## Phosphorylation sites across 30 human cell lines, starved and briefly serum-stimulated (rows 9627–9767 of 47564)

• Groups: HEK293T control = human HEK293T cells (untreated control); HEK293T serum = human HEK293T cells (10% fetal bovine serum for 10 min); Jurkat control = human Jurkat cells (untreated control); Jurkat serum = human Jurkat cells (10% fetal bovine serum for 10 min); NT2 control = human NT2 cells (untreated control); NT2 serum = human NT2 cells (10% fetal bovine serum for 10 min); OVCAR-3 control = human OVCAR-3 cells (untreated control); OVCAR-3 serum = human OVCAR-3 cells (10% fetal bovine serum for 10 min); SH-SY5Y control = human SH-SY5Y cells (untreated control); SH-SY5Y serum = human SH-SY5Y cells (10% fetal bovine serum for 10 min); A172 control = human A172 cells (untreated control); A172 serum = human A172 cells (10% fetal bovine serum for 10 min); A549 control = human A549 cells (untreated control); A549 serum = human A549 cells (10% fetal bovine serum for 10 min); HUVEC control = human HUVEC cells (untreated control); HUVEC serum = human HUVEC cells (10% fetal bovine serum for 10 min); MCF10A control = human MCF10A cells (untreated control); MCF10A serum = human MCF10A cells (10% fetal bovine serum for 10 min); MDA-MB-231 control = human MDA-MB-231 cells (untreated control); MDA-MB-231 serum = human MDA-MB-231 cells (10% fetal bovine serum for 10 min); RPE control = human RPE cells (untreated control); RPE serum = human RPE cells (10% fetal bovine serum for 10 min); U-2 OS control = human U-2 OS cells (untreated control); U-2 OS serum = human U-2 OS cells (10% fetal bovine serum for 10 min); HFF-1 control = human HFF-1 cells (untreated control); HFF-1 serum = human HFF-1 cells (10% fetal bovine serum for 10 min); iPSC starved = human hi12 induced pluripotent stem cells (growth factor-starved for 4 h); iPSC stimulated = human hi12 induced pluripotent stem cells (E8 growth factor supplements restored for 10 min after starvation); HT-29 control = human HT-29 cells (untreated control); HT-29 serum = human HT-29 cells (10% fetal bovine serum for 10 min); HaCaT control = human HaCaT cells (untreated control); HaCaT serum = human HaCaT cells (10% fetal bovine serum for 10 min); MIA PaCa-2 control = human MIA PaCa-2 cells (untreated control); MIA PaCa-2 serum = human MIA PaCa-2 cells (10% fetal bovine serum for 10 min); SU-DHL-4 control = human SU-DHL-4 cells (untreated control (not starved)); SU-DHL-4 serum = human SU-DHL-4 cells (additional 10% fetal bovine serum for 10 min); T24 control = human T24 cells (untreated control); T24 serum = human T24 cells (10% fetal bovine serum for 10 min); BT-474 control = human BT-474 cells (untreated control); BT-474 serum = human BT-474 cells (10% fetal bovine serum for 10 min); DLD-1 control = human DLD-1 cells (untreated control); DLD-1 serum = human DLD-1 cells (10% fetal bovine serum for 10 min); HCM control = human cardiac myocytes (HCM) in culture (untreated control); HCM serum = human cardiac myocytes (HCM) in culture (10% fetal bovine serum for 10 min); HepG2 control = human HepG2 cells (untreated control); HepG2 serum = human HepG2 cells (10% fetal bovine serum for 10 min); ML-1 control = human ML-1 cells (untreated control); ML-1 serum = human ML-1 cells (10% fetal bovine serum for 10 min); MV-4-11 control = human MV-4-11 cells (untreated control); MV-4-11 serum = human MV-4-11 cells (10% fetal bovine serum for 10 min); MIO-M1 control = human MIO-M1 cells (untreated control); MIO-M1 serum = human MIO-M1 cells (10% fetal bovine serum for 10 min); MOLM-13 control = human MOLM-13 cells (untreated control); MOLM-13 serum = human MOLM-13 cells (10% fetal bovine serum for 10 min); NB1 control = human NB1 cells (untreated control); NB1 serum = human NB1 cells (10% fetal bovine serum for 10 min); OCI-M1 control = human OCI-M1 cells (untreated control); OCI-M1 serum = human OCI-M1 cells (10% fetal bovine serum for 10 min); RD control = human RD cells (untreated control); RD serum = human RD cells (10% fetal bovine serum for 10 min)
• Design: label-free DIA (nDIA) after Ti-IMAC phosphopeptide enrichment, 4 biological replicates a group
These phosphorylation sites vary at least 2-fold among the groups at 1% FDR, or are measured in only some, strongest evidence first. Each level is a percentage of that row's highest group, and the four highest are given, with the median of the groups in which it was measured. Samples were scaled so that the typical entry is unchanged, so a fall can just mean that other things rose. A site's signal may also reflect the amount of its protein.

symbol,residue,accession,protein,levels
SLC20A1,S455,Q8WUM9,Sodium-dependent phosphate transporter 1,"A172 control (100), A172 serum (68), ML-1 control (50), HCM control (41), median of 54 (7)"
ARHGAP23,T1407,Q9P227,Rho GTPase-activating protein 23,"HFF-1 control (100), HFF-1 serum (97), HCM control (64), HCM serum (63), median of 34 (17)"
POU2F3,S238,Q9UKI9,"POU domain, class 2, transcription factor 3","SU-DHL-4 control (100), SU-DHL-4 serum (73), OCI-M1 control (48), OVCAR-3 control (46), median of 54 (18)"
NF1,S864,P21359,Neurofibromin,"HT-29 serum (100), HT-29 control (96), OVCAR-3 control (81), HCM control (72), median of 54 (22)"
SLC7A2,S464,P52569,Cationic amino acid transporter 2,"HepG2 control (100), HepG2 serum (98), MOLM-13 serum (17), MOLM-13 control (14), median of 20 (6)"
ANKRD50,S1183,Q9ULJ7,Ankyrin repeat domain-containing protein 50,"MIA PaCa-2 serum (100), MIA PaCa-2 control (60), T24 serum (39), T24 control (37), median of 40 (4)"
BCR,S1264,P11274,Breakpoint cluster region protein,"HUVEC serum (100), HUVEC control (81), ML-1 serum (52), HFF-1 serum (46), median of 58 (9)"
RGS12,S715,O14924,Regulator of G-protein signaling 12,"SH-SY5Y serum (100), SH-SY5Y control (98), MV-4-11 control (82), MV-4-11 serum (78), median of 44 (4)"
ZMYM2,S624,Q9UBW7,Zinc finger MYM-type protein 2,"iPSC starved (100), iPSC stimulated (85), SH-SY5Y control (81), SH-SY5Y serum (66), median of 40 (19)"
SON,S2238,P18583,Protein SON,"HepG2 serum (100), HepG2 control (78), DLD-1 serum (47), U-2 OS serum (31), median of 60 (7)"
KIF20A,S670,O95235,Kinesin-like protein KIF20A,"HaCaT serum (100), iPSC stimulated (73), HaCaT control (70), T24 control (64), median of 52 (17)"
CCNY,T331,Q8ND76,Cyclin-Y,"HCM control (100), SH-SY5Y control (76), HCM serum (68), SH-SY5Y serum (50), median of 54 (6)"
HIVEP3,S805,Q5T1R4,Transcription factor HIVEP3,"MV-4-11 serum (100), MV-4-11 control (93), ML-1 control (93), NB1 serum (59), median of 32 (14)"
PLEKHG3,S433,A1L390,Pleckstrin homology domain-containing family G member 3,"MCF10A control (100), MCF10A serum (92), HaCaT serum (62), HaCaT control (43), median of 54 (7)"
HYCC2,S321,Q8IXS8,Hyccin 2,"HepG2 serum (100), HepG2 control (93), ML-1 serum (83), ML-1 control (78), median of 54 (18)"
CDC14A,S484,Q9UNH5,Dual specificity protein phosphatase CDC14A,"DLD-1 control (100), HT-29 serum (85), HT-29 control (81), RD control (81), median of 56 (15)"
APC,S1385,P25054,Adenomatous polyposis coli protein,"U-2 OS control (100), U-2 OS serum (88), OVCAR-3 control (79), HEK293T control (55), median of 32 (14)"
RASA3,S207,Q14644,Ras GTPase-activating protein 3,"iPSC starved (100), HFF-1 serum (99), iPSC stimulated (94), MOLM-13 control (85), median of 34 (30)"
KALRN,S1799,O60229,Kalirin,"ML-1 serum (100), ML-1 control (87), HepG2 control (43), HepG2 serum (42), median of 36 (5)"
PLEKHG3,S1011,A1L390,Pleckstrin homology domain-containing family G member 3,"U-2 OS serum (100), MCF10A serum (97), U-2 OS control (46), T24 serum (29), median of 28 (5)"
CDC42BPB,S1690,Q9Y5S2,Serine/threonine-protein kinase MRCK beta,"HUVEC control (100), HUVEC serum (86), HFF-1 control (62), MCF10A control (57), median of 60 (20)"
USP36,S667,Q9P275,Ubiquitin carboxyl-terminal hydrolase 36,"MOLM-13 serum (100), HepG2 serum (91), MOLM-13 control (88), HepG2 control (61), median of 50 (10)"
SMARCA2,S329,P51531,SWI/SNF-related matrix-associated actin-dependent regulator of chromatin subfamily A member 2,"SU-DHL-4 control (100), MOLM-13 control (95), A172 control (92), MOLM-13 serum (91), median of 58 (42)"
DOT1L,S471,Q8TEK3,"Histone-lysine N-methyltransferase, H3 lysine-79 specific","MOLM-13 serum (100), MOLM-13 control (94), MV-4-11 serum (63), MV-4-11 control (60), median of 52 (14)"
WDHD1,S407,O75717,WD repeat and HMG-box DNA-binding protein 1,"iPSC stimulated (100), Jurkat serum (47), U-2 OS serum (47), SH-SY5Y serum (41), median of 52 (16)"
RAB3IP,S296,Q96QF0,Rab-3A-interacting protein,"HT-29 control (100), HT-29 serum (99), BT-474 control (81), HaCaT control (75), median of 28 (22)"
PKP4,S438,Q99569,Plakophilin-4,"HFF-1 control (100), HFF-1 serum (58), HepG2 serum (55), HT-29 control (51), median of 50 (8)"
ZDHHC20,S305,Q5W0Z9,Palmitoyltransferase ZDHHC20,"DLD-1 control (100), DLD-1 serum (92), iPSC stimulated (85), MDA-MB-231 serum (83), median of 56 (28)"
PPFIA3,S75,O75145,Liprin-alpha-3,"NB1 serum (100), ML-1 serum (54), NB1 control (49), U-2 OS serum (47), median of 36 (5)"
TMCC2,S194,O75069,Transmembrane and coiled-coil domains protein 2,"NB1 control (100), RD control (92), RD serum (87), NB1 serum (78), median of 42 (3)"
CEP131,S146,Q9UPN4,Centrosomal protein of 131 kDa,"OVCAR-3 control (100), SH-SY5Y control (90), ML-1 control (87), SH-SY5Y serum (79), median of 56 (15)"
H1-5,T39,P16401,Histone H1.5,"MOLM-13 serum (100), MOLM-13 control (89), SU-DHL-4 control (49), SU-DHL-4 serum (48), median of 16 (4)"
HYCC1,S415,Q9BYI3,Hyccin,"A172 serum (100), A172 control (75), HUVEC control (71), HUVEC serum (61), median of 52 (22)"
CC2D1A,S292,Q6P1N0,Coiled-coil and C2 domain-containing protein 1A,"HCM control (100), BT-474 control (85), HEK293T control (62), HT-29 control (45), median of 52 (6)"
MAP2K2,S222,P36507,Dual specificity mitogen-activated protein kinase kinase 2,"HepG2 serum (100), MCF10A serum (74), MV-4-11 serum (65), NB1 serum (59), median of 60 (15)"
NACA,S1066,E9PAV3,"Nascent polypeptide-associated complex subunit alpha, muscle-specific form","RD control (100), RD serum (98), NB1 control (12), NB1 serum (10), median of 6 (10)"
DES,S28,P17661,Desmin,"RD control (100), RD serum (93), HCM control (2), HCM serum (<1), median of 8 (<1)"
NRBP1,S14,Q9UHY1,Nuclear receptor-binding protein,"MIA PaCa-2 serum (100), MIA PaCa-2 control (76), HT-29 serum (74), HT-29 control (62), median of 42 (10)"
PDE5A,T137,O76074,"cGMP-specific 3',5'-cyclic phosphodiesterase","iPSC stimulated (100), iPSC starved (82), RPE serum (70), ML-1 serum (51), median of 24 (29)"
PRR12,S1061,Q9ULL5,Proline-rich protein 12,"MV-4-11 serum (100), MV-4-11 control (91), MOLM-13 control (64), OCI-M1 serum (62), median of 50 (15)"
CENPC,S684,Q03188,Centromere protein C,"Jurkat control (100), MV-4-11 serum (90), SU-DHL-4 serum (88), MV-4-11 control (86), median of 34 (14)"
NCAM1,S784,P13591,Neural cell adhesion molecule 1,"NB1 control (100), NB1 serum (92), SH-SY5Y control (39), SH-SY5Y serum (21), median of 24 (3)"
PCDH9,S943,Q9HC56,Protocadherin-9,"A549 serum (100), A549 control (91), NB1 control (81), HCM control (50), median of 18 (7)"
WDR74,S361,Q6RFH5,WD repeat-containing protein 74,"MIO-M1 serum (100), MDA-MB-231 serum (71), MOLM-13 serum (70), MOLM-13 control (68), median of 60 (16)"
SEPHS2,S46,Q99611,"Selenide, water dikinase 2","OCI-M1 serum (100), OCI-M1 control (98), HepG2 serum (62), HepG2 control (49), median of 50 (9)"
ACIN1,T414,Q9UKV3,Apoptotic chromatin condensation inducer in the nucleus,"Jurkat serum (100), Jurkat control (76), OCI-M1 serum (70), OCI-M1 control (61), median of 54 (16)"
EPRS1,S883,P07814,Bifunctional glutamate/proline--tRNA ligase,"Jurkat control (100), SH-SY5Y control (91), Jurkat serum (83), SH-SY5Y serum (60), median of 16 (26)"
PDS5B,S1383,Q9NTI5,Sister chromatid cohesion protein PDS5 homolog B,"SH-SY5Y control (100), SU-DHL-4 control (98), SU-DHL-4 serum (92), SH-SY5Y serum (89), median of 60 (22)"
ETFA,S140,P13804,"Electron transfer flavoprotein subunit alpha, mitochondrial","HT-29 control (100), HT-29 serum (79), HepG2 serum (67), ML-1 control (57), median of 56 (17)"
MAP1A,S2188,P78559,Microtubule-associated protein 1A,"HFF-1 serum (100), U-2 OS serum (29), NB1 control (29), HCM serum (20), median of 22 (13)"
CRACD,S975,Q6ZU35,Capping protein-inhibiting regulator of actin dynamics,"NB1 serum (100), NB1 control (76), SH-SY5Y serum (69), SH-SY5Y control (57), median of 36 (5)"
ZC3H4,S1299,Q9UPT8,Zinc finger CCCH domain-containing protein 4,"SH-SY5Y control (100), MV-4-11 serum (99), SH-SY5Y serum (95), HaCaT control (88), median of 54 (41)"
TOP1,S112,P11387,DNA topoisomerase 1,"MCF10A serum (100), OCI-M1 serum (40), MCF10A control (39), RD serum (36), median of 54 (9)"
CHD1L,S636,Q86WJ1,Chromodomain-helicase-DNA-binding protein 1-like,"MOLM-13 serum (100), MOLM-13 control (89), HEK293T serum (74), NB1 serum (71), median of 58 (24)"
CPNE3,S14,O75131,Copine-3,"HCM control (100), BT-474 control (82), MCF10A control (80), BT-474 serum (77), median of 56 (16)"
MAP1A,S2074,P78559,Microtubule-associated protein 1A,"ML-1 control (100), ML-1 serum (77), RD serum (73), MIO-M1 serum (67), median of 24 (23)"
MDM1,S584,Q8TC05,Nuclear protein MDM1,"SU-DHL-4 control (100), NB1 control (83), NB1 serum (80), SU-DHL-4 serum (78), median of 18 (35)"
MTM1,S13,Q13496,Myotubularin,"HepG2 serum (100), HepG2 control (97), MV-4-11 control (57), HCM serum (53), median of 56 (14)"
PKD2,S76,Q13563,Polycystin-2,"HCM serum (100), HCM control (89), MIO-M1 serum (80), MIO-M1 control (67), median of 40 (7)"
TCEAL4,S102,Q96EI5,Transcription elongation factor A protein-like 4,"MIA PaCa-2 control (100), MIA PaCa-2 serum (96), T24 serum (83), HaCaT control (81), median of 54 (39)"
PRUNE2,S748,Q8WUY3,Protein prune homolog 2,"RPE serum (100), HCM control (100), NB1 control (90), HCM serum (80), median of 18 (42)"
GCN1,S1491,Q92616,Stalled ribosome sensor GCN1,"HT-29 serum (100), HT-29 control (94), HCM serum (78), BT-474 control (44), median of 26 (12)"
ZNF264,S177,O43296,Zinc finger protein 264,"T24 serum (100), T24 control (94), MIA PaCa-2 control (59), iPSC starved (41), median of 30 (21)"
RPS6KA3,S369,P51812,Ribosomal protein S6 kinase alpha-3,"HepG2 serum (100), A549 serum (68), A549 control (66), HT-29 control (63), median of 60 (17)"
CHAF1B,T485,Q13112,Chromatin assembly factor 1 subunit B,"DLD-1 serum (100), DLD-1 control (55), HEK293T serum (53), HEK293T control (39), median of 32 (13)"
CELSR1,S2764,Q9NYQ6,Cadherin EGF LAG seven-pass G-type receptor 1,"RPE serum (100), RPE control (61), MCF10A serum (43), A549 serum (39), median of 34 (7)"
RBM6,S362,P78332,RNA-binding protein 6,"iPSC stimulated (100), OCI-M1 serum (90), MOLM-13 serum (80), OCI-M1 control (77), median of 52 (13)"
STAG1,S1065,Q8WVM7,Cohesin subunit SA-1,"SU-DHL-4 serum (100), SU-DHL-4 control (83), U-2 OS control (56), A172 control (56), median of 28 (34)"
SMN1,S4,Q16637,Survival motor neuron protein,"HEK293T serum (100), SH-SY5Y control (95), SH-SY5Y serum (87), HEK293T control (86), median of 34 (29)"
TOR1AIP1,S135,Q5JTV8,Torsin-1A-interacting protein 1,"HEK293T control (100), HepG2 control (89), HepG2 serum (76), HEK293T serum (42), median of 36 (9)"
SIPA1L3,S391,O60292,Signal-induced proliferation-associated 1-like protein 3,"OVCAR-3 serum (100), BT-474 control (89), HCM serum (87), ML-1 serum (87), median of 44 (11)"
DNAJC5,S12,Q9H3Z4,DnaJ homolog subfamily C member 5,"MV-4-11 serum (100), SU-DHL-4 control (74), HepG2 serum (71), SU-DHL-4 serum (65), median of 30 (14)"
PLEKHG5,S878,O94827,Pleckstrin homology domain-containing family G member 5,"HUVEC control (100), RPE control (87), HUVEC serum (84), RPE serum (66), median of 52 (11)"
NHS,T997,Q6T4R5,Actin remodeling regulator NHS,"A549 serum (100), A549 control (94), DLD-1 serum (74), DLD-1 control (64), median of 42 (30)"
NCKAP5L,S767,Q9HCH0,Nck-associated protein 5-like,"OVCAR-3 serum (100), NB1 serum (71), OVCAR-3 control (57), HUVEC serum (53), median of 60 (20)"
PDS5B,T1381,Q9NTI5,Sister chromatid cohesion protein PDS5 homolog B,"SH-SY5Y control (100), SU-DHL-4 control (98), SU-DHL-4 serum (92), SH-SY5Y serum (89), median of 60 (22)"
EXOSC2,S124,Q13868,Exosome complex component RRP4,"MIA PaCa-2 serum (100), MIA PaCa-2 control (78), HaCaT serum (65), HaCaT control (59), median of 34 (4)"
GTF3C1,S667,Q12789,General transcription factor 3C polypeptide 1,"HepG2 serum (100), HepG2 control (79), SU-DHL-4 control (75), SU-DHL-4 serum (61), median of 26 (19)"
ABL1,T814,P00519,Tyrosine-protein kinase ABL1,"HCM control (100), HFF-1 control (97), ML-1 control (71), HUVEC serum (68), median of 58 (20)"
SRRM2,S1975,Q9UQ35,Serine/arginine repetitive matrix protein 2,"SU-DHL-4 control (100), SU-DHL-4 serum (72), HaCaT control (61), MIA PaCa-2 serum (52), median of 52 (12)"
EIF4H,S14,Q15056,Eukaryotic translation initiation factor 4H,"MIO-M1 serum (100), MIO-M1 control (88), ML-1 control (80), ML-1 serum (78), median of 30 (23)"
HDAC4,S565,P56524,Histone deacetylase 4,"Jurkat serum (100), Jurkat control (71), MV-4-11 serum (37), MDA-MB-231 serum (26), median of 46 (6)"
E2F7,S95,Q96AV8,Transcription factor E2F7,"MIO-M1 control (100), NT2 control (99), T24 control (89), MDA-MB-231 control (83), median of 50 (18)"
MAP2,S315,P11137,Microtubule-associated protein 2,"NB1 control (100), NB1 serum (97), RD serum (37), SH-SY5Y serum (24), median of 32 (4)"
SLC1A1,S517,P43005,Excitatory amino acid transporter 3,"HCM control (100), HCM serum (87), DLD-1 control (61), DLD-1 serum (59), median of 20 (8)"
CBY1,S9,Q9Y3M2,Protein chibby homolog 1,"HEK293T control (100), NB1 serum (99), HEK293T serum (96), NB1 control (83), median of 48 (21)"
MLXIP,S669,Q9HAP2,MLX-interacting protein,"OCI-M1 control (100), OCI-M1 serum (98), Jurkat control (62), Jurkat serum (62), median of 46 (21)"
LPIN3,S411,Q9BQK8,Phosphatidate phosphatase LPIN3,"HaCaT serum (100), T24 control (73), MCF10A control (68), ML-1 serum (49), median of 18 (16)"
DNAJB2,S134,P25686,DnaJ homolog subfamily B member 2,"RPE control (100), SU-DHL-4 serum (88), SU-DHL-4 control (79), MIO-M1 serum (73), median of 34 (23)"
PALB2,T809,Q86YC2,Partner and localizer of BRCA2,"NT2 serum (100), NT2 control (49), MOLM-13 control (47), SU-DHL-4 serum (34), median of 54 (8)"
DCP1B,T392,Q8IZD4,mRNA-decapping enzyme 1B,"NT2 control (100), NT2 serum (76), iPSC starved (40), iPSC stimulated (40), median of 42 (4)"
C2CD3,S2099,Q4AC94,C2 domain-containing protein 3,"A172 serum (100), A172 control (92), OCI-M1 serum (67), OCI-M1 control (65), median of 46 (7)"
EGFR,Y1197,P00533,Epidermal growth factor receptor,"HaCaT control (100), MCF10A serum (93), HaCaT serum (85), OVCAR-3 control (59), median of 18 (17)"
RAB32,S71,Q13637,Ras-related protein Rab-32,"HepG2 serum (100), HepG2 control (98), MIO-M1 serum (65), MIO-M1 control (58), median of 50 (14)"
MLLT10,S252,P55197,Protein AF-10,"NB1 control (100), NB1 serum (93), OCI-M1 control (78), MOLM-13 serum (74), median of 38 (24)"
PEG3,S196,Q9GZU2,Paternally-expressed gene 3 protein,"HepG2 control (100), HepG2 serum (94), NT2 control (5), NT2 serum (4), median of 12 (1)"
DVL1,S51,O14640,Segment polarity protein dishevelled homolog DVL-1,"HCM control (100), HEK293T control (90), HT-29 control (44), HCM serum (42), median of 48 (9)"
ZMYM3,S51,Q14202,Zinc finger MYM-type protein 3,"NT2 serum (100), MIA PaCa-2 serum (72), NT2 control (62), ML-1 control (62), median of 40 (36)"
USP5,T623,P45974,Ubiquitin carboxyl-terminal hydrolase 5,"U-2 OS serum (100), U-2 OS control (68), NB1 serum (58), OCI-M1 serum (52), median of 58 (12)"
MPRIP,S362,Q6WCQ1,Myosin phosphatase Rho-interacting protein,"MDA-MB-231 serum (100), MDA-MB-231 control (87), OVCAR-3 serum (74), A549 control (53), median of 44 (17)"
KIF1A,S1310,Q12756,Kinesin-like protein KIF1A,"iPSC stimulated (100), iPSC starved (100), BT-474 serum (80), BT-474 control (73), median of 8 (13)"
ATF2,S90,P15336,Cyclic AMP-dependent transcription factor ATF-2,"OCI-M1 control (100), U-2 OS serum (83), OCI-M1 serum (77), HepG2 serum (67), median of 54 (13)"
AHCTF1,S2212,Q8WYP5,Protein ELYS,"BT-474 serum (100), OCI-M1 serum (98), OCI-M1 control (97), HEK293T serum (86), median of 52 (47)"
AGTRAP,S127,Q6RW13,Type-1 angiotensin II receptor-associated protein,"MV-4-11 serum (100), MV-4-11 control (56), MOLM-13 serum (50), MOLM-13 control (44), median of 22 (18)"
USP34,S3358,Q70CQ2,Ubiquitin carboxyl-terminal hydrolase 34,"SU-DHL-4 serum (100), HepG2 serum (75), SU-DHL-4 control (64), RPE serum (58), median of 56 (22)"
KMT2D,T3197,O14686,Histone-lysine N-methyltransferase 2D,"BT-474 serum (100), MCF10A serum (85), U-2 OS serum (79), OVCAR-3 serum (68), median of 56 (16)"
PIK3C3,S244,Q8NEB9,Phosphatidylinositol 3-kinase catalytic subunit type 3,"HUVEC serum (100), HUVEC control (99), SU-DHL-4 serum (93), RD serum (88), median of 56 (36)"
CLTC,T394,Q00610,Clathrin heavy chain 1,"HCM control (100), HUVEC control (97), HCM serum (97), HUVEC serum (92), median of 46 (23)"
MBD1,S399,Q9UIS9,Methyl-CpG-binding domain protein 1,"OCI-M1 serum (100), MOLM-13 serum (94), MV-4-11 serum (90), MOLM-13 control (89), median of 56 (13)"
NHS,S471,Q6T4R5,Actin remodeling regulator NHS,"HCM serum (100), A549 control (86), HCM control (76), A549 serum (72), median of 38 (15)"
DNMT3A,S894,Q9Y6K1,DNA (cytosine-5)-methyltransferase 3A,"iPSC starved (100), iPSC stimulated (91), NT2 serum (27), NT2 control (26), median of 20 (5)"
MYCBP2,S1624,O75592,E3 ubiquitin-protein ligase MYCBP2,"HCM serum (100), HCM control (56), HT-29 serum (43), MIO-M1 serum (35), median of 60 (13)"
MAP1A,S2135,P78559,Microtubule-associated protein 1A,"A172 serum (100), HFF-1 serum (75), U-2 OS serum (45), A172 control (31), median of 24 (6)"
UBXN7,S288,O94888,UBX domain-containing protein 7,"A172 serum (100), iPSC stimulated (69), SH-SY5Y serum (63), SU-DHL-4 serum (50), median of 60 (16)"
BMP2K,S1029,Q9NSY1,BMP-2-inducible protein kinase,"HFF-1 control (100), OCI-M1 control (75), OCI-M1 serum (66), HFF-1 serum (54), median of 60 (9)"
CARMIL1,S1324,Q5VZK9,F-actin-uncapping protein LRRC16A,"HT-29 control (100), OVCAR-3 serum (94), HCM control (78), HT-29 serum (66), median of 32 (19)"
SRCAP,S274,Q6ZRS2,Helicase SRCAP,"HEK293T control (100), HEK293T serum (83), Jurkat serum (72), HT-29 control (72), median of 60 (21)"
OFD1,S789,O75665,Centriole and centriolar satellite protein OFD1,"MOLM-13 control (100), A549 serum (68), OCI-M1 control (50), BT-474 control (48), median of 54 (19)"
TASOR,S1552,Q9UK61,Protein TASOR,"MDA-MB-231 control (100), A172 control (77), A172 serum (75), DLD-1 serum (74), median of 54 (17)"
TMF1,S933,P82094,TATA element modulatory factor,"MDA-MB-231 serum (100), MIO-M1 serum (96), MDA-MB-231 control (93), HUVEC serum (69), median of 56 (9)"
NAV1,S1405,Q8NEY1,Neuron navigator 1,"NB1 control (100), HUVEC serum (81), NB1 serum (71), HUVEC control (68), median of 42 (6)"
IRF2BPL,S334,Q9H1B7,Probable E3 ubiquitin-protein ligase IRF2BPL,"T24 serum (100), HaCaT serum (68), T24 control (64), HaCaT control (54), median of 60 (5)"
NCOA2,S655,Q15596,Nuclear receptor coactivator 2,"NB1 control (100), ML-1 control (93), NB1 serum (82), HFF-1 control (74), median of 56 (16)"
DIS3,S634,Q9Y2L1,Exosome complex exonuclease RRP44,"MOLM-13 serum (100), SU-DHL-4 control (95), MOLM-13 control (90), SU-DHL-4 serum (72), median of 30 (19)"
COL5A2,S451,P05997,Collagen alpha-2(V) chain,"A172 serum (100), MIA PaCa-2 serum (85), MIA PaCa-2 control (85), A172 control (77), median of 12 (7)"
NCOR1,S172,O75376,Nuclear receptor corepressor 1,"SU-DHL-4 control (100), MV-4-11 serum (88), MOLM-13 control (79), MV-4-11 control (78), median of 54 (23)"
CEP350,T669,Q5VT06,Centrosome-associated protein 350,"HaCaT control (100), HaCaT serum (92), SH-SY5Y serum (78), SH-SY5Y control (49), median of 28 (21)"
USP11,S948,P51784,Ubiquitin carboxyl-terminal hydrolase 11,"NT2 control (100), NT2 serum (92), U-2 OS serum (87), U-2 OS control (80), median of 60 (25)"
MIA2,S1167,Q96PC5,Melanoma inhibitory activity protein 2,"HaCaT control (100), RPE control (97), MCF10A control (87), NB1 control (85), median of 58 (31)"
C2orf49,S182,Q9BVC5,Ashwin,"U-2 OS serum (100), A549 serum (84), NT2 control (83), MOLM-13 serum (71), median of 52 (23)"
EPN2,T508,O95208,Epsin-2,"HFF-1 control (100), HUVEC control (76), HCM control (65), MCF10A control (63), median of 54 (21)"
SGPP1,S112,Q9BX95,Sphingosine-1-phosphate phosphatase 1,"SU-DHL-4 control (100), HepG2 serum (94), HaCaT serum (91), MCF10A control (89), median of 60 (40)"
VCPIP1,S994,Q96JH7,Deubiquitinating protein VCPIP1,"MOLM-13 control (100), SU-DHL-4 control (93), OVCAR-3 control (60), SH-SY5Y control (56), median of 44 (28)"
STK4,S410,Q13043,Serine/threonine-protein kinase 4,"SU-DHL-4 control (100), SU-DHL-4 serum (94), MV-4-11 control (22), HT-29 control (21), median of 60 (4)"
FBXO42,T539,Q6P3S6,F-box only protein 42,"HUVEC serum (100), HFF-1 control (58), T24 serum (56), SH-SY5Y control (48), median of 36 (7)"
TNRC18,T1250,O15417,Trinucleotide repeat-containing gene 18 protein,"HaCaT serum (100), HaCaT control (92), DLD-1 serum (72), MCF10A serum (66), median of 54 (23)"
EIF4G1,S15,Q04637,Eukaryotic translation initiation factor 4 gamma 1,"MIO-M1 control (100), NB1 control (71), OVCAR-3 serum (63), OVCAR-3 control (57), median of 46 (13)"
ZFHX3,S1590,Q15911,Zinc finger homeobox protein 3,"SH-SY5Y control (100), SH-SY5Y serum (92), BT-474 serum (53), BT-474 control (44), median of 40 (9)"
ORC1,S258,Q13415,Origin recognition complex subunit 1,"OCI-M1 serum (100), OCI-M1 control (96), MOLM-13 control (86), MOLM-13 serum (76), median of 48 (17)"
SIPA1,S839,Q96FS4,Signal-induced proliferation-associated protein 1,"SU-DHL-4 serum (100), SU-DHL-4 control (83), MV-4-11 serum (60), HUVEC serum (57), median of 58 (13)"
RAI1,S805,Q7Z5J4,Retinoic acid-induced protein 1,"HT-29 serum (100), HT-29 control (94), MV-4-11 serum (83), MV-4-11 control (79), median of 56 (35)"